# Endogenous peptides in exudate from pork loin stored at four temperatures (Sus scrofa domesticus)

Drip (exudate) was collected from pork longissimus lumborum steaks when they were cut (fresh) and after storage at −2 °C for 25 days, 4 °C for 15 days, 10 °C for 72 hours or 25 °C for 15 hours. These durations were chosen so that the meat reached spoilage at each temperature. The exudate was passed through a 10 kDa filter and sequenced without any added protease. The signals are therefore naturally occurring peptides, produced by muscle or microbial proteases, and each is assigned back to its parent protein.

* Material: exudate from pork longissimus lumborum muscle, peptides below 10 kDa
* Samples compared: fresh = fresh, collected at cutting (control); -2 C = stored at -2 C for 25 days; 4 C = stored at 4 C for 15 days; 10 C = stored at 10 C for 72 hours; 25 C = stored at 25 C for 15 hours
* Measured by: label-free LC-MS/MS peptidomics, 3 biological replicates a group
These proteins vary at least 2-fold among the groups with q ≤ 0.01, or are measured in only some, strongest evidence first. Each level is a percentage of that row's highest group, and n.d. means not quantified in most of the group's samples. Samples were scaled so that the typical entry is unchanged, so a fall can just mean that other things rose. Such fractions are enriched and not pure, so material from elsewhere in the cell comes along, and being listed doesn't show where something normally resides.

* MYL1, Myosin light chain 1	fresh = 1, -2 C = 67, 4 C = 100, 10 C = <1, 25 C = 23
* TPM1, Tropomyosin alpha-1 chain	fresh = <1, -2 C = 43, 4 C = 100, 10 C = <1, 25 C = 1
* TCAP, Telethonin	fresh = 37, -2 C = 3, 4 C = 4, 10 C = 100, 25 C = 50
* CA3, Carbonic anhydrase 3	fresh = 1, -2 C = 100, 4 C = 24, 10 C = <1, 25 C = 1
* LDB3, Uncharacterized protein	fresh = 100, -2 C = 2, 4 C = 2, 10 C = 31, 25 C = 14
* TNNT3, Troponin T, fast skeletal muscle	fresh = 66, -2 C = 1, 4 C = 5, 10 C = 69, 25 C = 100
* ALDOA, Fructose-bisphosphate aldolase	fresh = <1, -2 C = 39, 4 C = 100, 10 C = <1, 25 C = 2
* A0A286ZIE2, Uncharacterized protein	fresh = 100, -2 C = <1, 4 C = 1, 10 C = 91, 25 C = 49
* CACNA1S, Voltage-dependent L-type calcium channel subunit alpha	fresh = 100, -2 C = 4, 4 C = 5, 10 C = 62, 25 C = 30
* HSPA8, Uncharacterized protein	fresh = n.d., -2 C = 100, 4 C = 44, 10 C = 2, 25 C = n.d.
* NEB, Nebulin	fresh = 100, -2 C = 7, 4 C = 9, 10 C = 34, 25 C = 5
* CASQ1, Calsequestrin	fresh = n.d., -2 C = 33, 4 C = 100, 10 C = 4, 25 C = 3
* STBD1, CBM20 domain-containing protein	fresh = 20, -2 C = 14, 4 C = 10, 10 C = 100, 25 C = 3
* MYOZ3, Myozenin 3	fresh = 100, -2 C = 4, 4 C = 4, 10 C = 96, 25 C = 53
* MYH4, Myosin-4	fresh = 77, -2 C = 3, 4 C = 7, 10 C = 100, 25 C = 47
* PDLIM3, PDZ and LIM domain protein 3	fresh = 100, -2 C = 6, 4 C = 6, 10 C = 99, 25 C = 39
* PLIN4, Perilipin 4	fresh = 22, -2 C = 33, 4 C = 100, 10 C = 4, 25 C = n.d.
* PDLIM7, PDZ and LIM domain 7	fresh = 100, -2 C = 54, 4 C = 65, 10 C = 6, 25 C = 6
* CMYA5, Cardiomyopathy associated 5	fresh = 89, -2 C = 4, 4 C = 9, 10 C = 100, 25 C = 15
* PPP1R1A, Protein phosphatase 1 regulatory inhibitor subunit 1A	fresh = 100, -2 C = 3, 4 C = 11, 10 C = 40, 25 C = 5
* PRDX6, Peroxiredoxin-6	fresh = n.d., -2 C = 100, 4 C = 73, 10 C = n.d., 25 C = 5
* EIF1, Eukaryotic translation initiation factor 1	fresh = 6, -2 C = n.d., 4 C = n.d., 10 C = 100, 25 C = 32
* TPI1, Triosephosphate isomerase	fresh = 3, -2 C = 100, 4 C = 38, 10 C = 4, 25 C = 15
* PYGM, Alpha-1,4 glucan phosphorylase	fresh = 19, -2 C = 100, 4 C = 38, 10 C = 3, 25 C = 17
* PGK1, Phosphoglycerate kinase 1	fresh = 3, -2 C = 100, 4 C = 35, 10 C = 3, 25 C = 24
* JPH1, Junctophilin	fresh = 56, -2 C = 9, 4 C = n.d., 10 C = 49, 25 C = 100
* AK1, Adenylate kinase isoenzyme 1	fresh = 15, -2 C = 100, 4 C = 99, 10 C = 5, 25 C = 5
* APOA1, Apolipoprotein A-I	fresh = 10, -2 C = 10, 4 C = 24, 10 C = 35, 25 C = 100
* GAPDH, Glyceraldehyde-3-phosphate dehydrogenase	fresh = 45, -2 C = 100, 4 C = 80, 10 C = 8, 25 C = 34
* SYNPO2L, Synaptopodin 2 like	fresh = 39, -2 C = 8, 4 C = 29, 10 C = 62, 25 C = 100
* MB, Myoglobin	fresh = 100, -2 C = 23, 4 C = 6, 10 C = 32, 25 C = 29
* PHKG1, Phosphorylase kinase	fresh = 17, -2 C = n.d., 4 C = n.d., 10 C = 100, 25 C = n.d.
* NDUFA4, Cytochrome c oxidase subunit NDUFA4	fresh = 100, -2 C = n.d., 4 C = n.d., 10 C = 13, 25 C = n.d.
* CKM, Creatine kinase M-type	fresh = 13, -2 C = 100, 4 C = 30, 10 C = 11, 25 C = 35
* PARK7, Maillard deglycase	fresh = 19, -2 C = 79, 4 C = 100, 10 C = n.d., 25 C = n.d.
* SYNPO2, Synaptopodin 2	fresh = 100, -2 C = 27, 4 C = 17, 10 C = 91, 25 C = 51
* NACA, Uncharacterized protein	fresh = 23, -2 C = 30, 4 C = 24, 10 C = 13, 25 C = 100
* TNNI2, Troponin I2, fast skeletal type	fresh = 100, -2 C = 53, 4 C = 61, 10 C = 21, 25 C = 16
* UBFD1, Ubiquitin family domain containing 1	fresh = 17, -2 C = n.d., 4 C = n.d., 10 C = 16, 25 C = 100
* LOC100156325, SERPIN domain-containing protein	fresh = 19, -2 C = n.d., 4 C = n.d., 10 C = 62, 25 C = 100
* MYOM1, Myomesin 1	fresh = 100, -2 C = n.d., 4 C = n.d., 10 C = 43, 25 C = 20
* EEF1A2, Eukaryotic translation elongation factor 1 alpha 2	fresh = 27, -2 C = 21, 4 C = 20, 10 C = 100, 25 C = 23
* HMGN3, High mobility group nucleosome-binding domain-containing protein 3	fresh = 100, -2 C = n.d., 4 C = n.d., 10 C = 20, 25 C = 57
* ACTB, Actin, cytoplasmic 1	fresh = 100, -2 C = n.d., 4 C = 23, 10 C = n.d., 25 C = n.d.
* PBXIP1, Pre-B-cell leukemia transcription factor-interacting protein 1 isoform 1	fresh = 31, -2 C = n.d., 4 C = n.d., 10 C = 30, 25 C = 100
* GYG1, Glycogenin 1	fresh = 100, -2 C = n.d., 4 C = n.d., 10 C = 40, 25 C = 27
* PLEC, Plectin	fresh = 100, -2 C = 98, 4 C = 35, 10 C = 86, 25 C = n.d.
* HDGF, Heparin binding growth factor	fresh = 35, -2 C = n.d., 4 C = n.d., 10 C = 35, 25 C = 100
* NES, Nestin	fresh = 32, -2 C = n.d., 4 C = n.d., 10 C = 63, 25 C = 100
* EEF1A1, Elongation factor 1-alpha	fresh = 47, -2 C = n.d., 4 C = n.d., 10 C = 100, 25 C = n.d.
* PPP1R2, Uncharacterized protein	fresh = 42, -2 C = n.d., 4 C = n.d., 10 C = 60, 25 C = 100
* MYBPC1, Myosin binding protein C1	fresh = n.d., -2 C = 49, 4 C = 100, 10 C = n.d., 25 C = n.d.
* MYOT, Uncharacterized protein	fresh = 36, -2 C = n.d., 4 C = n.d., 10 C = 59, 25 C = 100
* HSPB6, Heat shock protein family B (small) member 6	fresh = 62, -2 C = n.d., 4 C = n.d., 10 C = 100, 25 C = 59
* SYNPO, Synaptopodin	fresh = 83, -2 C = n.d., 4 C = n.d., 10 C = 64, 25 C = 100
* UBA52/UBC, Ubiquitin-ribosomal protein eL40 fusion protein	fresh = n.d., -2 C = n.d., 4 C = n.d., 10 C = n.d., 25 C = 100

Fragments of glycolytic and energy-metabolism enzymes (aldolase, triosephosphate isomerase, phosphoglycerate kinase, GAPDH, glycogen phosphorylase, adenylate kinase) peak in drip from meat held at −2 °C and 4 °C. Fragments of sarcomere and Z-disc proteins such as LDB3, myozenin 3, PDLIM3 and nebulin are highest in fresh drip, with myozenin 3 and PDLIM3 nearly as high at 10 °C, and myoglobin peptides are highest in fresh drip. Each level reflects peptide fragments, not intact protein, so a rise can mean more breakdown; each storage condition also differs in both temperature and duration.